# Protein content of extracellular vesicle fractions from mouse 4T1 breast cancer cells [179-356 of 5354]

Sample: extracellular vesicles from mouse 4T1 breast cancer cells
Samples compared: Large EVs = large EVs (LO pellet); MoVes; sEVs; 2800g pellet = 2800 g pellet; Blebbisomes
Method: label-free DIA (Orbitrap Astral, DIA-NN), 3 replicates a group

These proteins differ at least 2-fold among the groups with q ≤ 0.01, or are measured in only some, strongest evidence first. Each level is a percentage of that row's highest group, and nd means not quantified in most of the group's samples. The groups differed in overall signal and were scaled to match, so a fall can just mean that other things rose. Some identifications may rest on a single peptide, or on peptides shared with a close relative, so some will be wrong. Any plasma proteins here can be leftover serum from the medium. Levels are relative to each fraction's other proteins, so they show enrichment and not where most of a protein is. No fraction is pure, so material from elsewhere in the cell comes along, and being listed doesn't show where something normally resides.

Rps6 [P62754] — Large EVs = 61, MoVes = 2, sEVs = 94, 2800g pellet = 100, Blebbisomes = 8
Uggt1 [Q6P5E4] — Large EVs = 9, MoVes = 100, sEVs = 2, 2800g pellet = 25, Blebbisomes = 20
H2az1 [P0C0S6] — Large EVs = 20, MoVes = 1, sEVs = 100, 2800g pellet = 52, Blebbisomes = 45
Sdcbp [O08992] — Large EVs = 2, MoVes = 6, sEVs = 100, 2800g pellet = 1, Blebbisomes = 2
Abhd11 [Q8K4F5] — Large EVs = 6, MoVes = 100, sEVs = <1, 2800g pellet = 23, Blebbisomes = 39
Gfm1 [Q8K0D5] — Large EVs = 6, MoVes = 100, sEVs = 2, 2800g pellet = 11, Blebbisomes = 95
Ndufa10 [Q99LC3] — Large EVs = 17, MoVes = 100, sEVs = <1, 2800g pellet = 78, Blebbisomes = 85
Chchd3 [Q9CRB9] — Large EVs = 13, MoVes = 4, sEVs = 1, 2800g pellet = 75, Blebbisomes = 100
Mrps34 [Q9JIK9] — Large EVs = 9, MoVes = 100, sEVs = <1, 2800g pellet = 29, Blebbisomes = 95
Ganab [Q8BHN3] — Large EVs = 8, MoVes = 100, sEVs = 2, 2800g pellet = 20, Blebbisomes = 19
Far1 [Q922J9] — Large EVs = 27, MoVes = 19, sEVs = 2, 2800g pellet = 100, Blebbisomes = 24
Mrpl15 [Q9CPR5] — Large EVs = 5, MoVes = 100, sEVs = <1, 2800g pellet = 18, Blebbisomes = 70
Bak1 [O08734] — Large EVs = 9, MoVes = 100, sEVs = <1, 2800g pellet = 21, Blebbisomes = 60
Dbt [P53395] — Large EVs = 9, MoVes = 100, sEVs = <1, 2800g pellet = 33, Blebbisomes = 50
Mrpl24 [Q9CQ06] — Large EVs = 5, MoVes = 100, sEVs = 1, 2800g pellet = 16, Blebbisomes = 59
Rps9 [Q6ZWN5] — Large EVs = 71, MoVes = 2, sEVs = 87, 2800g pellet = 100, Blebbisomes = 26
Fxn [O35943] — Large EVs = <1, MoVes = 100, sEVs = nd, 2800g pellet = 7, Blebbisomes = 20
Rpl27 [P61358] — Large EVs = 43, MoVes = <1, sEVs = 51, 2800g pellet = 100, Blebbisomes = 11
Rpl15 [Q9CZM2] — Large EVs = 77, MoVes = 2, sEVs = 100, 2800g pellet = 96, Blebbisomes = 19
Mccc2 [Q3ULD5] — Large EVs = 13, MoVes = 87, sEVs = <1, 2800g pellet = 60, Blebbisomes = 100
Rps13 [P62301] — Large EVs = 40, MoVes = 1, sEVs = 48, 2800g pellet = 100, Blebbisomes = 10
Glrx5 [Q80Y14] — Large EVs = 7, MoVes = 72, sEVs = 1, 2800g pellet = 14, Blebbisomes = 100
Mvp [Q9EQK5] — Large EVs = 13, MoVes = 2, sEVs = 100, 2800g pellet = 20, Blebbisomes = 5
Emc1 [Q8C7X2] — Large EVs = 16, MoVes = 100, sEVs = 2, 2800g pellet = 60, Blebbisomes = 56
Cox6b1 [P56391] — Large EVs = 10, MoVes = 78, sEVs = <1, 2800g pellet = 49, Blebbisomes = 100
Rps8 [P62242] — Large EVs = 55, MoVes = 2, sEVs = 94, 2800g pellet = 100, Blebbisomes = 11
Acaa2 [Q8BWT1] — Large EVs = 21, MoVes = 28, sEVs = 1, 2800g pellet = 91, Blebbisomes = 100
Shmt2 [Q9CZN7] — Large EVs = 10, MoVes = 72, sEVs = 2, 2800g pellet = 31, Blebbisomes = 100
Pmpca [Q9DC61] — Large EVs = 7, MoVes = 100, sEVs = 1, 2800g pellet = 29, Blebbisomes = 61
Serpinh1 [P19324] — Large EVs = 10, MoVes = 100, sEVs = 2, 2800g pellet = 18, Blebbisomes = 24
Hsd17b4 [P51660] — Large EVs = 24, MoVes = 92, sEVs = 2, 2800g pellet = 100, Blebbisomes = 47
Tmem43 [Q9DBS1] — Large EVs = 17, MoVes = 100, sEVs = 2, 2800g pellet = 50, Blebbisomes = 37
Erap1 [Q9EQH2] — Large EVs = 8, MoVes = 100, sEVs = 1, 2800g pellet = 23, Blebbisomes = 17
Mrpl44 [Q9CY73] — Large EVs = 5, MoVes = 100, sEVs = <1, 2800g pellet = 18, Blebbisomes = 68
Etfb [Q9DCW4] — Large EVs = 12, MoVes = 21, sEVs = 2, 2800g pellet = 19, Blebbisomes = 100
Dnajc10 [Q9DC23] — Large EVs = 7, MoVes = 100, sEVs = 2, 2800g pellet = 17, Blebbisomes = 18
Prdx4 [O08807] — Large EVs = 6, MoVes = 100, sEVs = 2, 2800g pellet = 16, Blebbisomes = 21
Ndufs5 [Q99LY9] — Large EVs = 17, MoVes = 99, sEVs = <1, 2800g pellet = 100, Blebbisomes = 87
Rpl4 [Q9D8E6] — Large EVs = 65, MoVes = 1, sEVs = 100, 2800g pellet = 81, Blebbisomes = 13
Ndufb3 [Q9CQZ6] — Large EVs = 14, MoVes = 100, sEVs = <1, 2800g pellet = 63, Blebbisomes = 67
H2bc14 [P10854] — Large EVs = 15, MoVes = 2, sEVs = 100, 2800g pellet = 30, Blebbisomes = 33
Ncln [Q8VCM8] — Large EVs = 26, MoVes = 100, sEVs = 2, 2800g pellet = 87, Blebbisomes = 72
Calu [O35887] — Large EVs = 10, MoVes = 100, sEVs = 2, 2800g pellet = 30, Blebbisomes = 28
Dap3 [Q9ER88] — Large EVs = 5, MoVes = 100, sEVs = <1, 2800g pellet = 14, Blebbisomes = 86
Ero1a [Q8R180] — Large EVs = 12, MoVes = 100, sEVs = 2, 2800g pellet = 22, Blebbisomes = 24
Mtx2 [O88441] — Large EVs = 9, MoVes = 67, sEVs = 2, 2800g pellet = 45, Blebbisomes = 100
Emc6 [Q9CQW0] — Large EVs = 21, MoVes = 67, sEVs = 2, 2800g pellet = 69, Blebbisomes = 100
Timm17a [Q9Z0V8] — Large EVs = 2, MoVes = 100, sEVs = <1, 2800g pellet = 11, Blebbisomes = 81
Ndufa13 [Q9ERS2] — Large EVs = 16, MoVes = 85, sEVs = 1, 2800g pellet = 81, Blebbisomes = 100
Slc25a1 [Q8JZU2] — Large EVs = 21, MoVes = 78, sEVs = <1, 2800g pellet = 96, Blebbisomes = 100
Acadvl [P50544] — Large EVs = 7, MoVes = 100, sEVs = 1, 2800g pellet = 10, Blebbisomes = 69
Rps10 [P63325] — Large EVs = 42, MoVes = 2, sEVs = 40, 2800g pellet = 100, Blebbisomes = 13
Hsp90b1 [P08113] — Large EVs = 10, MoVes = 100, sEVs = 3, 2800g pellet = 19, Blebbisomes = 23
Ckap4 [Q8BMK4] — Large EVs = 22, MoVes = 100, sEVs = 2, 2800g pellet = 79, Blebbisomes = 44
Tfam [P40630] — Large EVs = 11, MoVes = 100, sEVs = <1, 2800g pellet = 62, Blebbisomes = 50
Grsf1 [Q8C5Q4] — Large EVs = 2, MoVes = 100, sEVs = <1, 2800g pellet = 2, Blebbisomes = 47
Tmtc3 [Q8BRH0] — Large EVs = 14, MoVes = 100, sEVs = 2, 2800g pellet = 71, Blebbisomes = 42
Rps15 [P62843] — Large EVs = 28, MoVes = 2, sEVs = 44, 2800g pellet = 100, Blebbisomes = 5
Tsg101 [Q61187] — Large EVs = 3, MoVes = 5, sEVs = 100, 2800g pellet = 1, Blebbisomes = 2
Mvb12b [Q6KAU4] — Large EVs = 2, MoVes = 3, sEVs = 100, 2800g pellet = <1, Blebbisomes = <1
Spryd4 [Q91WK1] — Large EVs = 4, MoVes = 100, sEVs = 1, 2800g pellet = 6, Blebbisomes = 36
Pycr2 [Q922Q4] — Large EVs = 12, MoVes = 23, sEVs = <1, 2800g pellet = 48, Blebbisomes = 100
Nln [Q91YP2] — Large EVs = 7, MoVes = 100, sEVs = 2, 2800g pellet = 16, Blebbisomes = 26
Canx [P35564] — Large EVs = 20, MoVes = 100, sEVs = 3, 2800g pellet = 60, Blebbisomes = 45
Vps37b [Q8R0J7] — Large EVs = 2, MoVes = 2, sEVs = 100, 2800g pellet = <1, Blebbisomes = <1
Rps3 [P62908] — Large EVs = 55, MoVes = 1, sEVs = 53, 2800g pellet = 100, Blebbisomes = 20
Htra1 [Q9R118] — Large EVs = 12, MoVes = 5, sEVs = 100, 2800g pellet = 9, Blebbisomes = 3
Dnajc11 [Q5U458] — Large EVs = 9, MoVes = 100, sEVs = 1, 2800g pellet = 49, Blebbisomes = 49
Ssr4 [Q62186] — Large EVs = 28, MoVes = 78, sEVs = 2, 2800g pellet = 100, Blebbisomes = 58
Rpl7 [P14148] — Large EVs = 80, MoVes = 2, sEVs = 88, 2800g pellet = 100, Blebbisomes = 25
Ruvbl1 [P60122] — Large EVs = 69, MoVes = 3, sEVs = 65, 2800g pellet = 100, Blebbisomes = 36
Mpc2 [Q9D023] — Large EVs = 9, MoVes = 100, sEVs = <1, 2800g pellet = 55, Blebbisomes = 94
Echs1 [Q8BH95] — Large EVs = 20, MoVes = 69, sEVs = 1, 2800g pellet = 77, Blebbisomes = 100
Rpl32 [P62911] — Large EVs = 50, MoVes = 1, sEVs = 100, 2800g pellet = 79, Blebbisomes = 7
Rps28 [P62858] — Large EVs = 59, MoVes = 2, sEVs = 29, 2800g pellet = 100, Blebbisomes = 22
Timm50 [Q9D880] — Large EVs = 5, MoVes = 32, sEVs = 2, 2800g pellet = 18, Blebbisomes = 100
Pdk1 [Q8BFP9] — Large EVs = 20, MoVes = 97, sEVs = <1, 2800g pellet = 90, Blebbisomes = 100
Rpl14 [Q9CR57] — Large EVs = 78, MoVes = 2, sEVs = 91, 2800g pellet = 100, Blebbisomes = 16
Dhrs7b [Q99J47] — Large EVs = 20, MoVes = 100, sEVs = 3, 2800g pellet = 83, Blebbisomes = 65
Rpl18 [P35980] — Large EVs = 51, MoVes = 1, sEVs = 71, 2800g pellet = 100, Blebbisomes = 15
Glb1 [P23780] — Large EVs = 4, MoVes = 100, sEVs = 2, 2800g pellet = 13, Blebbisomes = 9
Rps19 [Q9CZX8] — Large EVs = 33, MoVes = <1, sEVs = 20, 2800g pellet = 100, Blebbisomes = 5
Pnpt1 [Q8K1R3] — Large EVs = 5, MoVes = 100, sEVs = <1, 2800g pellet = 18, Blebbisomes = 40
Hibch [Q8QZS1] — Large EVs = 7, MoVes = 100, sEVs = 1, 2800g pellet = 22, Blebbisomes = 36
Capn5 [O08688] — Large EVs = 15, MoVes = 4, sEVs = 100, 2800g pellet = 10, Blebbisomes = 2
Dad1 [P61804] — Large EVs = 24, MoVes = 100, sEVs = 1, 2800g pellet = 75, Blebbisomes = 92
Vps28 [Q9D1C8] — Large EVs = 2, MoVes = 2, sEVs = 100, 2800g pellet = <1, Blebbisomes = 2
Rcn2 [Q8BP92] — Large EVs = 11, MoVes = 100, sEVs = 1, 2800g pellet = 25, Blebbisomes = 23
Atp5mk [Q78IK2] — Large EVs = 14, MoVes = 100, sEVs = 1, 2800g pellet = 86, Blebbisomes = 66
Rps16 [P14131] — Large EVs = 53, MoVes = 2, sEVs = 61, 2800g pellet = 100, Blebbisomes = 18
Mvb12a [Q78HU3] — Large EVs = 2, MoVes = 2, sEVs = 100, 2800g pellet = <1, Blebbisomes = <1
Fdx2 [Q9CPW2] — Large EVs = <1, MoVes = 100, sEVs = nd, 2800g pellet = 5, Blebbisomes = 16
Magt1 [Q9CQY5] — Large EVs = 17, MoVes = 100, sEVs = 2, 2800g pellet = 54, Blebbisomes = 69
Ttyh3 [Q6P5F7] — Large EVs = 1, MoVes = 6, sEVs = 100, 2800g pellet = 2, Blebbisomes = 2
Sdcbp2 [Q99JZ0] — Large EVs = 2, MoVes = 5, sEVs = 100, 2800g pellet = <1, Blebbisomes = 1
Mccc1 [Q99MR8] — Large EVs = 13, MoVes = 20, sEVs = <1, 2800g pellet = 32, Blebbisomes = 100
Agps [Q8C0I1] — Large EVs = 40, MoVes = 60, sEVs = 2, 2800g pellet = 100, Blebbisomes = 97
Txndc12 [Q9CQU0] — Large EVs = 9, MoVes = 100, sEVs = 1, 2800g pellet = 15, Blebbisomes = 22
Ech1 [O35459] — Large EVs = 14, MoVes = 100, sEVs = 1, 2800g pellet = 68, Blebbisomes = 39
Echdc3 [Q9D7J9] — Large EVs = 12, MoVes = 100, sEVs = 1, 2800g pellet = 50, Blebbisomes = 49
Tsfm [Q9CZR8] — Large EVs = 6, MoVes = 100, sEVs = <1, 2800g pellet = 8, Blebbisomes = 62
Clu [Q06890] — Large EVs = 23, MoVes = 11, sEVs = 100, 2800g pellet = 24, Blebbisomes = 2
Pck2 [Q8BH04] — Large EVs = 17, MoVes = 35, sEVs = 3, 2800g pellet = 33, Blebbisomes = 100
Hccs [P53702] — Large EVs = 4, MoVes = 29, sEVs = 1, 2800g pellet = 6, Blebbisomes = 100
Cct5 [P80316] — Large EVs = 69, MoVes = 3, sEVs = 72, 2800g pellet = 100, Blebbisomes = 25
Mtch1 [Q791T5] — Large EVs = 9, MoVes = 59, sEVs = 2, 2800g pellet = 34, Blebbisomes = 100
Hsd17b10 [O08756] — Large EVs = 16, MoVes = 26, sEVs = 2, 2800g pellet = 37, Blebbisomes = 100
Rpl13a [P19253] — Large EVs = 62, MoVes = 2, sEVs = 80, 2800g pellet = 100, Blebbisomes = 16
Rpl22 [P67984] — Large EVs = 49, MoVes = 3, sEVs = 26, 2800g pellet = 100, Blebbisomes = 17
Ptcd3 [Q14C51] — Large EVs = 4, MoVes = 100, sEVs = <1, 2800g pellet = 11, Blebbisomes = 65
Iars2 [Q8BIJ6] — Large EVs = 18, MoVes = 86, sEVs = 1, 2800g pellet = 79, Blebbisomes = 100
Ehd2 [Q8BH64] — Large EVs = 3, MoVes = 7, sEVs = 100, 2800g pellet = <1, Blebbisomes = 8
Rpsa [P14206] — Large EVs = 65, MoVes = 3, sEVs = 44, 2800g pellet = 100, Blebbisomes = 40
Pdcd6ip [Q9WU78] — Large EVs = 7, MoVes = 6, sEVs = 100, 2800g pellet = 4, Blebbisomes = 3
Cxadr [P97792] — Large EVs = 3, MoVes = 100, sEVs = 17, 2800g pellet = 4, Blebbisomes = 11
Rpl12 [P35979] — Large EVs = 56, MoVes = 1, sEVs = 34, 2800g pellet = 100, Blebbisomes = 14
Idh2 [P54071] — Large EVs = 19, MoVes = 43, sEVs = 3, 2800g pellet = 87, Blebbisomes = 100
Mrpl47 [Q8K2Y7] — Large EVs = 5, MoVes = 100, sEVs = 1, 2800g pellet = 16, Blebbisomes = 65
Pgs1 [Q8BHF7] — Large EVs = 9, MoVes = 100, sEVs = 2, 2800g pellet = 34, Blebbisomes = 51
Rpl34 [Q9D1R9] — Large EVs = 81, MoVes = 2, sEVs = 99, 2800g pellet = 100, Blebbisomes = 14
Stt3b [Q3TDQ1] — Large EVs = 20, MoVes = 100, sEVs = 2, 2800g pellet = 60, Blebbisomes = 91
Plekhb2 [Q9QZC7] — Large EVs = 1, MoVes = 8, sEVs = 100, 2800g pellet = 1, Blebbisomes = 1
Cat [P24270] — Large EVs = 22, MoVes = 81, sEVs = 3, 2800g pellet = 100, Blebbisomes = 40
Rcc1l [Q9CYF5] — Large EVs = 6, MoVes = 100, sEVs = <1, 2800g pellet = 19, Blebbisomes = 71
Dhrs4 [Q99LB2] — Large EVs = 16, MoVes = 100, sEVs = 2, 2800g pellet = 28, Blebbisomes = 66
Ppa2 [Q91VM9] — Large EVs = 16, MoVes = 100, sEVs = 2, 2800g pellet = 55, Blebbisomes = 91
Npc2 [Q9Z0J0] — Large EVs = 2, MoVes = 100, sEVs = 2, 2800g pellet = 6, Blebbisomes = 8
Pigt [Q8BXQ2] — Large EVs = 19, MoVes = 100, sEVs = 2, 2800g pellet = 66, Blebbisomes = 53
Pdhb [Q9D051] — Large EVs = 12, MoVes = 35, sEVs = 1, 2800g pellet = 36, Blebbisomes = 100
Ctsl [P06797] — Large EVs = 7, MoVes = 100, sEVs = 2, 2800g pellet = 15, Blebbisomes = 18
Sun1 [Q9D666] — Large EVs = 6, MoVes = 100, sEVs = 2, 2800g pellet = 22, Blebbisomes = 19
Gusb [P12265] — Large EVs = 3, MoVes = 100, sEVs = 3, 2800g pellet = 9, Blebbisomes = 5
Mogs [Q80UM7] — Large EVs = 17, MoVes = 100, sEVs = 3, 2800g pellet = 48, Blebbisomes = 46
Poldip2 [Q91VA6] — Large EVs = 6, MoVes = 70, sEVs = 1, 2800g pellet = 13, Blebbisomes = 100
Mgst3 [Q9CPU4] — Large EVs = 25, MoVes = 86, sEVs = <1, 2800g pellet = 93, Blebbisomes = 100
Cct3 [P80318] — Large EVs = 63, MoVes = 3, sEVs = 68, 2800g pellet = 100, Blebbisomes = 26
Mrpl37 [Q921S7] — Large EVs = 7, MoVes = 93, sEVs = 2, 2800g pellet = 30, Blebbisomes = 100
Rpl28 [P41105] — Large EVs = 55, MoVes = 2, sEVs = 100, 2800g pellet = 65, Blebbisomes = 9
Mrpl22 [Q8BU88] — Large EVs = 4, MoVes = 100, sEVs = <1, 2800g pellet = 22, Blebbisomes = 62
Ttyh2 [Q3TH73] — Large EVs = <1, MoVes = 3, sEVs = 100, 2800g pellet = <1, Blebbisomes = 1
Rpl8 [P62918] — Large EVs = 56, MoVes = 1, sEVs = 74, 2800g pellet = 100, Blebbisomes = 19
Tcp1 [P11983] — Large EVs = 66, MoVes = 3, sEVs = 78, 2800g pellet = 100, Blebbisomes = 24
Ostc [Q78XF5] — Large EVs = 26, MoVes = 71, sEVs = 2, 2800g pellet = 100, Blebbisomes = 67
Aifm1 [Q9Z0X1] — Large EVs = 20, MoVes = 100, sEVs = 3, 2800g pellet = 88, Blebbisomes = 64
Acads [Q07417] — Large EVs = 14, MoVes = 22, sEVs = 1, 2800g pellet = 30, Blebbisomes = 100
Sec61a1 [P61620] — Large EVs = 41, MoVes = 29, sEVs = 2, 2800g pellet = 100, Blebbisomes = 97
Rack1 [P68040] — Large EVs = 64, MoVes = 4, sEVs = 98, 2800g pellet = 100, Blebbisomes = 38
Dnajc19 [Q9CQV7] — Large EVs = 8, MoVes = 100, sEVs = <1, 2800g pellet = 45, Blebbisomes = 59
Ermp1 [Q3UVK0] — Large EVs = 26, MoVes = 73, sEVs = 4, 2800g pellet = 100, Blebbisomes = 32
Hp1bp3 [Q3TEA8] — Large EVs = 15, MoVes = 2, sEVs = 100, 2800g pellet = 32, Blebbisomes = 6
Mia3 [Q8BI84] — Large EVs = 21, MoVes = 100, sEVs = 2, 2800g pellet = 64, Blebbisomes = 19
Stoml2 [Q99JB2] — Large EVs = 13, MoVes = 90, sEVs = <1, 2800g pellet = 63, Blebbisomes = 100
Hibadh [Q99L13] — Large EVs = 8, MoVes = 100, sEVs = <1, 2800g pellet = 38, Blebbisomes = 59
Ssr1 [Q9CY50] — Large EVs = 18, MoVes = 100, sEVs = 2, 2800g pellet = 85, Blebbisomes = 56
Poglut1 [Q8BYB9] — Large EVs = 5, MoVes = 100, sEVs = 2, 2800g pellet = 10, Blebbisomes = 14
Tomm22 [Q9CPQ3] — Large EVs = 11, MoVes = 35, sEVs = <1, 2800g pellet = 82, Blebbisomes = 100
Txnrd2 [Q9JLT4] — Large EVs = 2, MoVes = 100, sEVs = 2, 2800g pellet = 8, Blebbisomes = 8
Rpl27a [P14115] — Large EVs = 69, MoVes = 2, sEVs = 100, 2800g pellet = 57, Blebbisomes = 11
Tspan9 [Q8BJU2] — Large EVs = 3, MoVes = 4, sEVs = 100, 2800g pellet = 2, Blebbisomes = 2
Nt5dc3 [Q3UHB1] — Large EVs = 2, MoVes = 100, sEVs = nd, 2800g pellet = 8, Blebbisomes = 26
Cit [P49025] — Large EVs = 11, MoVes = 25, sEVs = 3, 2800g pellet = 10, Blebbisomes = 100
Mtarc2 [Q922Q1] — Large EVs = 23, MoVes = 15, sEVs = 2, 2800g pellet = 100, Blebbisomes = 40
Clptm1 [Q8VBZ3] — Large EVs = 11, MoVes = 100, sEVs = 3, 2800g pellet = 25, Blebbisomes = 68
Rpl29 [P47915] — Large EVs = 39, MoVes = <1, sEVs = 100, 2800g pellet = 98, Blebbisomes = 1
Eral1 [Q9CZU4] — Large EVs = 7, MoVes = 35, sEVs = <1, 2800g pellet = 9, Blebbisomes = 100
Txn2 [P97493] — Large EVs = <1, MoVes = 100, sEVs = nd, 2800g pellet = 4, Blebbisomes = 25
Hk2 [O08528] — Large EVs = 29, MoVes = 3, sEVs = 7, 2800g pellet = 100, Blebbisomes = 30
Etfa [Q99LC5] — Large EVs = 13, MoVes = 22, sEVs = 2, 2800g pellet = 23, Blebbisomes = 100
Cct8 [P42932] — Large EVs = 64, MoVes = 4, sEVs = 57, 2800g pellet = 100, Blebbisomes = 29
Ghitm [Q91VC9] — Large EVs = 6, MoVes = 100, sEVs = <1, 2800g pellet = 24, Blebbisomes = 50
Dip2b [Q3UH60] — Large EVs = 6, MoVes = 12, sEVs = 100, 2800g pellet = 3, Blebbisomes = 4
Vps36 [Q91XD6] — Large EVs = 8, MoVes = 3, sEVs = 100, 2800g pellet = 3, Blebbisomes = 3
L2hgdh [Q91YP0] — Large EVs = 14, MoVes = 46, sEVs = 1, 2800g pellet = 50, Blebbisomes = 100
Emc2 [Q9CRD2] — Large EVs = 23, MoVes = 31, sEVs = 3, 2800g pellet = 100, Blebbisomes = 99
Afg3l2 [Q8JZQ2] — Large EVs = 12, MoVes = 23, sEVs = 1, 2800g pellet = 45, Blebbisomes = 100
Sdhb [Q9CQA3] — Large EVs = 15, MoVes = 100, sEVs = <1, 2800g pellet = 83, Blebbisomes = 100
Rps20 [P60867] — Large EVs = 54, MoVes = 1, sEVs = 36, 2800g pellet = 100, Blebbisomes = 12
Pdia5 [Q921X9] — Large EVs = 9, MoVes = 100, sEVs = 2, 2800g pellet = 13, Blebbisomes = 18